== Mouse splenic B cells after LPS plus IL-4 activation, with fluvastatin and cholesterol-depleted serum (rows 1–99 of 1593) ==

B cells purified from mouse spleens were either harvested after a one-hour rest or activated for 24 hours with lipopolysaccharide (LPS, a TLR4 agonist) plus interleukin-4, a standard model of T-cell-independent B cell activation. The activated cells were cultured in normal medium or in medium made with lipid-depleted serum, and with or without a pre-treatment with fluvastatin. Fluvastatin inhibits HMG-CoA reductase, the rate-limiting enzyme of the mevalonate pathway, which supplies both cholesterol and the isoprenoid groups used for protein prenylation.

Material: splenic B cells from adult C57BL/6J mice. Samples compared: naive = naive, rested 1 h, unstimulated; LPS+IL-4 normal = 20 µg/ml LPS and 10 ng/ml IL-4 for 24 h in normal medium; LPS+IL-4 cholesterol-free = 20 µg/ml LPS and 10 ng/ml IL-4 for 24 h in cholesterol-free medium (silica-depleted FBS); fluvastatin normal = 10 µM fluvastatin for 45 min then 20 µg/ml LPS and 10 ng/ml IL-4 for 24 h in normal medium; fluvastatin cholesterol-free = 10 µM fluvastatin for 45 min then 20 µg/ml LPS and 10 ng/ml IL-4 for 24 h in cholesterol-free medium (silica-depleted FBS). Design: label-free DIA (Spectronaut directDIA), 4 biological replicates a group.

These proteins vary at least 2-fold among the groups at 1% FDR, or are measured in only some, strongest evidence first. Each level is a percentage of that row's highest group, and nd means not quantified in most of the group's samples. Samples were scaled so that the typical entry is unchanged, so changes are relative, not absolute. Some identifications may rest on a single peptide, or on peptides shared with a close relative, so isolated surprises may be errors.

Cd83 (CD83 antigen) [O88324]: naive = <1, LPS+IL-4 normal = 50, LPS+IL-4 cholesterol-free = 45, fluvastatin normal = 77, fluvastatin cholesterol-free = 100; Cyp51a1 (Lanosterol 14-alpha demethylase) [Q8K0C4]: naive = 3, LPS+IL-4 normal = 33, LPS+IL-4 cholesterol-free = 61, fluvastatin normal = 62, fluvastatin cholesterol-free = 100; Hmgcs1 (Hydroxymethylglutaryl-CoA synthase, cytoplasmic) [Q8JZK9]: naive = 3, LPS+IL-4 normal = 45, LPS+IL-4 cholesterol-free = 93, fluvastatin normal = 100, fluvastatin cholesterol-free = 83; Lss (Lanosterol synthase) [Q8BLN5]: naive = 3, LPS+IL-4 normal = 34, LPS+IL-4 cholesterol-free = 73, fluvastatin normal = 74, fluvastatin cholesterol-free = 100; Slc2a6 (Solute carrier family 2, facilitated glucose transporter member 6) [Q3UDF0]: naive = <1, LPS+IL-4 normal = 54, LPS+IL-4 cholesterol-free = 54, fluvastatin normal = 100, fluvastatin cholesterol-free = 81; Notch2 (Neurogenic locus notch homolog protein 2) [O35516]: naive = 3, LPS+IL-4 normal = 96, LPS+IL-4 cholesterol-free = 100, fluvastatin normal = 81, fluvastatin cholesterol-free = 79; Mthfd2 (Bifunctional methylenetetrahydrofolate dehydrogenase/cyclohydrolase, mitochondrial) [P18155]: naive = 5, LPS+IL-4 normal = 58, LPS+IL-4 cholesterol-free = 74, fluvastatin normal = 78, fluvastatin cholesterol-free = 100; Cd44 (CD44 antigen) [P15379]: naive = 9, LPS+IL-4 normal = 65, LPS+IL-4 cholesterol-free = 79, fluvastatin normal = 76, fluvastatin cholesterol-free = 100; Slc7a5 (Large neutral amino acids transporter small subunit 1) [Q9Z127]: naive = 9, LPS+IL-4 normal = 66, LPS+IL-4 cholesterol-free = 77, fluvastatin normal = 80, fluvastatin cholesterol-free = 100; Pmvk (Phosphomevalonate kinase) [Q9D1G2]: naive = 4, LPS+IL-4 normal = 53, LPS+IL-4 cholesterol-free = 81, fluvastatin normal = 100, fluvastatin cholesterol-free = 98; Fdps (Farnesyl pyrophosphate synthase) [Q920E5]: naive = 8, LPS+IL-4 normal = 51, LPS+IL-4 cholesterol-free = 87, fluvastatin normal = 100, fluvastatin cholesterol-free = 98; Fcer2 (Low affinity immunoglobulin epsilon Fc receptor) [P20693]: naive = 9, LPS+IL-4 normal = 54, LPS+IL-4 cholesterol-free = 61, fluvastatin normal = 90, fluvastatin cholesterol-free = 100; Slc3a2 (Amino acid transporter heavy chain SLC3A2) [P10852]: naive = 11, LPS+IL-4 normal = 64, LPS+IL-4 cholesterol-free = 75, fluvastatin normal = 79, fluvastatin cholesterol-free = 100; Cdc45 (Cell division control protein 45 homolog) [Q9Z1X9]: naive = 4, LPS+IL-4 normal = 91, LPS+IL-4 cholesterol-free = 100, fluvastatin normal = 57, fluvastatin cholesterol-free = 38; Samsn1 (SAM domain-containing protein SAMSN-1) [P57725]: naive = 5, LPS+IL-4 normal = 57, LPS+IL-4 cholesterol-free = 58, fluvastatin normal = 81, fluvastatin cholesterol-free = 100; Tfrc (Transferrin receptor protein 1) [Q62351]: naive = 13, LPS+IL-4 normal = 71, LPS+IL-4 cholesterol-free = 81, fluvastatin normal = 71, fluvastatin cholesterol-free = 100; Tnfrsf13b (Tumor necrosis factor receptor superfamily member 13B) [Q9ET35]: naive = 5, LPS+IL-4 normal = 100, LPS+IL-4 cholesterol-free = 88, fluvastatin normal = 81, fluvastatin cholesterol-free = 86; Cldnd1 (Claudin domain-containing protein 1) [Q9CQX5]: naive = 5, LPS+IL-4 normal = 56, LPS+IL-4 cholesterol-free = 57, fluvastatin normal = 68, fluvastatin cholesterol-free = 100; Psmb5 (Proteasome subunit beta type-5) [O55234]: naive = 13, LPS+IL-4 normal = 68, LPS+IL-4 cholesterol-free = 80, fluvastatin normal = 82, fluvastatin cholesterol-free = 100; Ca13 (Carbonic anhydrase 13) [Q9D6N1]: naive = 4, LPS+IL-4 normal = 84, LPS+IL-4 cholesterol-free = 100, fluvastatin normal = 48, fluvastatin cholesterol-free = 58; Traf1 (TNF receptor-associated factor 1) [P39428]: naive = 8, LPS+IL-4 normal = 93, LPS+IL-4 cholesterol-free = 100, fluvastatin normal = 80, fluvastatin cholesterol-free = 75; Dhdds (Dehydrodolichyl diphosphate synthase complex subunit Dhdds) [Q99KU1]: naive = 5, LPS+IL-4 normal = 79, LPS+IL-4 cholesterol-free = 100, fluvastatin normal = 73, fluvastatin cholesterol-free = 95.
Pisd (Phosphatidylserine decarboxylase proenzyme, mitochondrial) [Q8BSF4]: naive = 7, LPS+IL-4 normal = 64, LPS+IL-4 cholesterol-free = 81, fluvastatin normal = 68, fluvastatin cholesterol-free = 100; Junb (Transcription factor JunB) [P09450]: naive = 7, LPS+IL-4 normal = 80, LPS+IL-4 cholesterol-free = 100, fluvastatin normal = 70, fluvastatin cholesterol-free = 100; Orc6 (Origin recognition complex subunit 6) [Q9WUJ8]: naive = 4, LPS+IL-4 normal = 90, LPS+IL-4 cholesterol-free = 100, fluvastatin normal = 71, fluvastatin cholesterol-free = 58; Larp4 (La-related protein 4) [Q8BWW4]: naive = 14, LPS+IL-4 normal = 89, LPS+IL-4 cholesterol-free = 100, fluvastatin normal = 79, fluvastatin cholesterol-free = 95; Usp36 (Ubiquitin carboxyl-terminal hydrolase 36) [B1AQJ2]: naive = 13, LPS+IL-4 normal = 72, LPS+IL-4 cholesterol-free = 85, fluvastatin normal = 66, fluvastatin cholesterol-free = 100; Rrn3 (RNA polymerase I-specific transcription initiation factor RRN3) [B2RS91]: naive = 6, LPS+IL-4 normal = 81, LPS+IL-4 cholesterol-free = 100, fluvastatin normal = 50, fluvastatin cholesterol-free = 44; Cluh (Clustered mitochondria protein homolog) [Q5SW19]: naive = 11, LPS+IL-4 normal = 96, LPS+IL-4 cholesterol-free = 100, fluvastatin normal = 79, fluvastatin cholesterol-free = 80; Mvd (Diphosphomevalonate decarboxylase) [Q99JF5]: naive = 14, LPS+IL-4 normal = 44, LPS+IL-4 cholesterol-free = 81, fluvastatin normal = 100, fluvastatin cholesterol-free = 92; Slc7a1 (High affinity cationic amino acid transporter 1) [Q09143]: naive = 9, LPS+IL-4 normal = 66, LPS+IL-4 cholesterol-free = 76, fluvastatin normal = 93, fluvastatin cholesterol-free = 100; Uck2 (Uridine-cytidine kinase 2) [Q99PM9]: naive = 7, LPS+IL-4 normal = 89, LPS+IL-4 cholesterol-free = 100, fluvastatin normal = 69, fluvastatin cholesterol-free = 68; Traf3 (TNF receptor-associated factor 3) [Q60803]: naive = 4, LPS+IL-4 normal = 100, LPS+IL-4 cholesterol-free = 81, fluvastatin normal = 75, fluvastatin cholesterol-free = 51; Cdk4 (Cyclin-dependent kinase 4) [P30285]: naive = 12, LPS+IL-4 normal = 100, LPS+IL-4 cholesterol-free = 99, fluvastatin normal = 66, fluvastatin cholesterol-free = 50; Alpl (Alkaline phosphatase, tissue-nonspecific isozyme) [P09242]: naive = 2, LPS+IL-4 normal = 92, LPS+IL-4 cholesterol-free = 100, fluvastatin normal = 68, fluvastatin cholesterol-free = 70; Cdkn1b (Cyclin-dependent kinase inhibitor 1B) [P46414]: naive = 100, LPS+IL-4 normal = 14, LPS+IL-4 cholesterol-free = 6, fluvastatin normal = 19, fluvastatin cholesterol-free = 12; Slc38a2 (Sodium-coupled neutral amino acid symporter 2) [Q8CFE6]: naive = 5, LPS+IL-4 normal = 41, LPS+IL-4 cholesterol-free = 44, fluvastatin normal = 64, fluvastatin cholesterol-free = 100; Slc7a6 (Y+L amino acid transporter 2) [Q8BGK6]: naive = 13, LPS+IL-4 normal = 60, LPS+IL-4 cholesterol-free = 65, fluvastatin normal = 71, fluvastatin cholesterol-free = 100; Kpna2 (Importin subunit alpha-1) [P52293]: naive = 8, LPS+IL-4 normal = 96, LPS+IL-4 cholesterol-free = 100, fluvastatin normal = 64, fluvastatin cholesterol-free = 52; Asns (Asparagine synthetase [glutamine-hydrolyzing]) [Q61024]: naive = 5, LPS+IL-4 normal = 52, LPS+IL-4 cholesterol-free = 71, fluvastatin normal = 100, fluvastatin cholesterol-free = 79; Idi1 (Isopentenyl-diphosphate Delta-isomerase 1) [P58044]: naive = 18, LPS+IL-4 normal = 74, LPS+IL-4 cholesterol-free = 97, fluvastatin normal = 95, fluvastatin cholesterol-free = 100; Ndc80 (Kinetochore protein NDC80 homolog) [Q9D0F1]: naive = 8, LPS+IL-4 normal = 100, LPS+IL-4 cholesterol-free = 79, fluvastatin normal = 69, fluvastatin cholesterol-free = 36; Fasn (Fatty acid synthase) [P19096]: naive = 15, LPS+IL-4 normal = 59, LPS+IL-4 cholesterol-free = 81, fluvastatin normal = 85, fluvastatin cholesterol-free = 100; Slc16a1 (Monocarboxylate transporter 1) [P53986]: naive = 18, LPS+IL-4 normal = 71, LPS+IL-4 cholesterol-free = 87, fluvastatin normal = 68, fluvastatin cholesterol-free = 100.
Il4i1 (L-amino-acid oxidase) [O09046]: naive = 15, LPS+IL-4 normal = 82, LPS+IL-4 cholesterol-free = 84, fluvastatin normal = 94, fluvastatin cholesterol-free = 100; Slc12a2 (Solute carrier family 12 member 2) [P55012]: naive = 8, LPS+IL-4 normal = 68, LPS+IL-4 cholesterol-free = 88, fluvastatin normal = 76, fluvastatin cholesterol-free = 100; Uhrf1 (E3 ubiquitin-protein ligase UHRF1) [Q8VDF2]: naive = 7, LPS+IL-4 normal = 91, LPS+IL-4 cholesterol-free = 100, fluvastatin normal = 76, fluvastatin cholesterol-free = 70; Otud5 (OTU domain-containing protein 5) [Q3U2S4]: naive = 9, LPS+IL-4 normal = 100, LPS+IL-4 cholesterol-free = 100, fluvastatin normal = 100, fluvastatin cholesterol-free = 74; Far1 (Fatty acyl-CoA reductase 1) [Q922J9]: naive = 19, LPS+IL-4 normal = 59, LPS+IL-4 cholesterol-free = 84, fluvastatin normal = 63, fluvastatin cholesterol-free = 100; Rrp1b (Ribosomal RNA processing protein 1 homolog B) [Q91YK2]: naive = 17, LPS+IL-4 normal = 77, LPS+IL-4 cholesterol-free = 100, fluvastatin normal = 67, fluvastatin cholesterol-free = 94; Icam1 (Intercellular adhesion molecule 1) [P13597]: naive = 14, LPS+IL-4 normal = 82, LPS+IL-4 cholesterol-free = 94, fluvastatin normal = 73, fluvastatin cholesterol-free = 100; Zwint (Outer kinetochore KNL1 complex subunit ZWINT) [Q9CQU5]: naive = 11, LPS+IL-4 normal = 93, LPS+IL-4 cholesterol-free = 98, fluvastatin normal = 100, fluvastatin cholesterol-free = 95; Slamf7 (SLAM family member 7) [Q8BHK6]: naive = 5, LPS+IL-4 normal = 43, LPS+IL-4 cholesterol-free = 49, fluvastatin normal = 50, fluvastatin cholesterol-free = 100; Timeless (Protein timeless homolog) [Q9R1X4]: naive = 8, LPS+IL-4 normal = 100, LPS+IL-4 cholesterol-free = 90, fluvastatin normal = 73, fluvastatin cholesterol-free = 52; Blm (RecQ-like DNA helicase BLM) [O88700]: naive = 6, LPS+IL-4 normal = 78, LPS+IL-4 cholesterol-free = 100, fluvastatin normal = 52, fluvastatin cholesterol-free = 53; Tfdp1 (Transcription factor Dp-1) [Q08639]: naive = 10, LPS+IL-4 normal = 100, LPS+IL-4 cholesterol-free = 93, fluvastatin normal = 68, fluvastatin cholesterol-free = 56; Fpgs (Folylpolyglutamate synthase, mitochondrial) [P48760]: naive = 8, LPS+IL-4 normal = 73, LPS+IL-4 cholesterol-free = 100, fluvastatin normal = 76, fluvastatin cholesterol-free = 85; Grpel2 (GrpE protein homolog 2, mitochondrial) [O88396]: naive = 12, LPS+IL-4 normal = 84, LPS+IL-4 cholesterol-free = 100, fluvastatin normal = 71, fluvastatin cholesterol-free = 94; Nsdhl (Sterol-4-alpha-carboxylate 3-dehydrogenase, decarboxylating) [Q9R1J0]: naive = 19, LPS+IL-4 normal = 34, LPS+IL-4 cholesterol-free = 58, fluvastatin normal = 72, fluvastatin cholesterol-free = 100; Bsg (Basigin) [P18572]: naive = 23, LPS+IL-4 normal = 81, LPS+IL-4 cholesterol-free = 95, fluvastatin normal = 75, fluvastatin cholesterol-free = 100; Hk2 (Hexokinase-2) [O08528]: naive = 20, LPS+IL-4 normal = 75, LPS+IL-4 cholesterol-free = 93, fluvastatin normal = 72, fluvastatin cholesterol-free = 100; Itm2b (Integral membrane protein 2B) [O89051]: naive = 12, LPS+IL-4 normal = 29, LPS+IL-4 cholesterol-free = 24, fluvastatin normal = 62, fluvastatin cholesterol-free = 100; Rdh11 (Retinol dehydrogenase 11) [Q9QYF1]: naive = 15, LPS+IL-4 normal = 29, LPS+IL-4 cholesterol-free = 53, fluvastatin normal = 59, fluvastatin cholesterol-free = 100; Elmo2 (Engulfment and cell motility protein 2) [Q8BHL5]: naive = 100, LPS+IL-4 normal = 41, LPS+IL-4 cholesterol-free = 29, fluvastatin normal = 46, fluvastatin cholesterol-free = 15; Sorl1 (Sortilin-related receptor) [O88307]: naive = 100, LPS+IL-4 normal = 50, LPS+IL-4 cholesterol-free = 32, fluvastatin normal = 35, fluvastatin cholesterol-free = 20; Ipo4 (Importin-4) [Q8VI75]: naive = 24, LPS+IL-4 normal = 99, LPS+IL-4 cholesterol-free = 100, fluvastatin normal = 86, fluvastatin cholesterol-free = 94.
Fem1aa (Protein fem-1 homolog A-A) [Q9Z2G1]: naive = 12, LPS+IL-4 normal = 91, LPS+IL-4 cholesterol-free = 100, fluvastatin normal = 74, fluvastatin cholesterol-free = 70; Cip2a (Protein CIP2A) [Q8BWY9]: naive = nd, LPS+IL-4 normal = 100, LPS+IL-4 cholesterol-free = 100, fluvastatin normal = 25, fluvastatin cholesterol-free = 6; Hax1 (HCLS1-associated protein X-1) [O35387]: naive = 9, LPS+IL-4 normal = 55, LPS+IL-4 cholesterol-free = 80, fluvastatin normal = 100, fluvastatin cholesterol-free = 88; Kif11 (Kinesin-like protein KIF11) [Q6P9P6]: naive = 2, LPS+IL-4 normal = 100, LPS+IL-4 cholesterol-free = 93, fluvastatin normal = 71, fluvastatin cholesterol-free = 33; P10404 (MLV-related proviral Env polyprotein): naive = 15, LPS+IL-4 normal = 100, LPS+IL-4 cholesterol-free = 90, fluvastatin normal = 94, fluvastatin cholesterol-free = 75; Klhdc4 (Kelch domain-containing protein 4) [Q921I2]: naive = 19, LPS+IL-4 normal = 100, LPS+IL-4 cholesterol-free = 96, fluvastatin normal = 80, fluvastatin cholesterol-free = 59; Dhx33 (ATP-dependent RNA helicase DHX33) [Q80VY9]: naive = 20, LPS+IL-4 normal = 74, LPS+IL-4 cholesterol-free = 90, fluvastatin normal = 73, fluvastatin cholesterol-free = 100; Mdn1 (A2Midasin) [A2ANY6]: naive = 26, LPS+IL-4 normal = 88, LPS+IL-4 cholesterol-free = 100, fluvastatin normal = 84, fluvastatin cholesterol-free = 90; Aacs (Acetoacetyl-CoA synthetase) [Q9D2R0]: naive = 13, LPS+IL-4 normal = 56, LPS+IL-4 cholesterol-free = 88, fluvastatin normal = 100, fluvastatin cholesterol-free = 99; Psat1 (Phosphoserine aminotransferase) [Q99K85]: naive = 23, LPS+IL-4 normal = 87, LPS+IL-4 cholesterol-free = 98, fluvastatin normal = 100, fluvastatin cholesterol-free = 98; Nop2 (28S rRNA (cytosine-C(5))-methyltransferase) [Q922K7]: naive = 26, LPS+IL-4 normal = 78, LPS+IL-4 cholesterol-free = 93, fluvastatin normal = 70, fluvastatin cholesterol-free = 100; Ltv1 (Protein LTV1 homolog) [Q6NSQ7]: naive = 16, LPS+IL-4 normal = 91, LPS+IL-4 cholesterol-free = 100, fluvastatin normal = 77, fluvastatin cholesterol-free = 77; Nob1 (RNA-binding protein NOB1) [Q8BW10]: naive = 21, LPS+IL-4 normal = 85, LPS+IL-4 cholesterol-free = 97, fluvastatin normal = 80, fluvastatin cholesterol-free = 100; Txnrd3 (Thioredoxin reductase 3) [Q99MD6]: naive = 18, LPS+IL-4 normal = 78, LPS+IL-4 cholesterol-free = 80, fluvastatin normal = 92, fluvastatin cholesterol-free = 100; Shmt2 (Serine hydroxymethyltransferase, mitochondrial) [Q9CZN7]: naive = 25, LPS+IL-4 normal = 62, LPS+IL-4 cholesterol-free = 71, fluvastatin normal = 75, fluvastatin cholesterol-free = 100; Slfn2 (Schlafen family member 2) [Q9Z0I6]: naive = 19, LPS+IL-4 normal = 99, LPS+IL-4 cholesterol-free = 100, fluvastatin normal = 77, fluvastatin cholesterol-free = 58; Csde1 (Cold shock domain-containing protein E1) [Q91W50]: naive = 27, LPS+IL-4 normal = 100, LPS+IL-4 cholesterol-free = 100, fluvastatin normal = 98, fluvastatin cholesterol-free = 87; Abcf2 (ATP-binding cassette sub-family F member 2) [Q99LE6]: naive = 27, LPS+IL-4 normal = 91, LPS+IL-4 cholesterol-free = 100, fluvastatin normal = 84, fluvastatin cholesterol-free = 89; Cdc34 (Ubiquitin-conjugating enzyme E2 R1) [Q8CFI2]: naive = 18, LPS+IL-4 normal = 100, LPS+IL-4 cholesterol-free = 94, fluvastatin normal = 77, fluvastatin cholesterol-free = 75; Nip7 (60S ribosome subunit biogenesis protein NIP7 homolog) [Q9CXK8]: naive = 25, LPS+IL-4 normal = 75, LPS+IL-4 cholesterol-free = 84, fluvastatin normal = 69, fluvastatin cholesterol-free = 100; Mpeg1 (Macrophage-expressed gene 1 protein) [A1L314]: naive = 3, LPS+IL-4 normal = 100, LPS+IL-4 cholesterol-free = 84, fluvastatin normal = 43, fluvastatin cholesterol-free = 43; Tnfaip3 (Tumor necrosis factor alpha-induced protein 3) [Q60769]: naive = 16, LPS+IL-4 normal = 92, LPS+IL-4 cholesterol-free = 84, fluvastatin normal = 100, fluvastatin cholesterol-free = 99.
Cars1 (Cysteine--tRNA ligase, cytoplasmic) [Q9ER72]: naive = 24, LPS+IL-4 normal = 80, LPS+IL-4 cholesterol-free = 88, fluvastatin normal = 100, fluvastatin cholesterol-free = 80; Srm (Spermidine synthase) [Q64674]: naive = 24, LPS+IL-4 normal = 92, LPS+IL-4 cholesterol-free = 100, fluvastatin normal = 76, fluvastatin cholesterol-free = 83; Txndc9 (Thioredoxin domain-containing protein 9) [Q9CQ79]: naive = 22, LPS+IL-4 normal = 100, LPS+IL-4 cholesterol-free = 95, fluvastatin normal = 84, fluvastatin cholesterol-free = 67; Ung (Uracil-DNA glycosylase) [P97931]: naive = 10, LPS+IL-4 normal = 89, LPS+IL-4 cholesterol-free = 100, fluvastatin normal = 74, fluvastatin cholesterol-free = 81; Morf4l2 (Mortality factor 4-like protein 2) [Q9R0Q4]: naive = 20, LPS+IL-4 normal = 77, LPS+IL-4 cholesterol-free = 100, fluvastatin normal = 65, fluvastatin cholesterol-free = 82; Naa25 (N-alpha-acetyltransferase 25, NatB auxiliary subunit) [Q8BWZ3]: naive = 23, LPS+IL-4 normal = 90, LPS+IL-4 cholesterol-free = 100, fluvastatin normal = 85, fluvastatin cholesterol-free = 76; Gemin5 (Gem-associated protein 5) [Q8BX17]: naive = 26, LPS+IL-4 normal = 93, LPS+IL-4 cholesterol-free = 100, fluvastatin normal = 79, fluvastatin cholesterol-free = 85; Impdh2 (Inosine-5'-monophosphate dehydrogenase 2) [P24547]: naive = 25, LPS+IL-4 normal = 95, LPS+IL-4 cholesterol-free = 100, fluvastatin normal = 82, fluvastatin cholesterol-free = 83; Tbc1d10c (Carabin) [Q8C9V1]: naive = 100, LPS+IL-4 normal = 38, LPS+IL-4 cholesterol-free = 28, fluvastatin normal = 40, fluvastatin cholesterol-free = 26; Heatr3 (HEAT repeat-containing protein 3) [Q8BQM4]: naive = 24, LPS+IL-4 normal = 87, LPS+IL-4 cholesterol-free = 100, fluvastatin normal = 79, fluvastatin cholesterol-free = 85; Slc4a7 (Sodium bicarbonate cotransporter 3) [Q8BTY2]: naive = 15, LPS+IL-4 normal = 81, LPS+IL-4 cholesterol-free = 95, fluvastatin normal = 71, fluvastatin cholesterol-free = 100.

Activation markers such as CD83, CD44, the transferrin receptor and the amino acid transporter subunits SLC7A5 and SLC3A2 are low in resting cells and high in every activated group. Mevalonate and sterol pathway enzymes (HMGCS1, PMVK, MVD, FDPS, LSS, CYP51A1) rise with activation and rise further with lipid-depleted serum or fluvastatin, the pattern expected from SREBP2-driven feedback when cellular sterols run low. DNA replication and centromere proteins (CDC45, ORC6, CENPK) are lower in the fluvastatin groups, and CENPK was not detected in the resting cells or with fluvastatin in lipid-depleted serum, in line with impaired proliferation; the resting cells spent only one hour in culture, so part of their difference reflects time in culture as well as stimulation.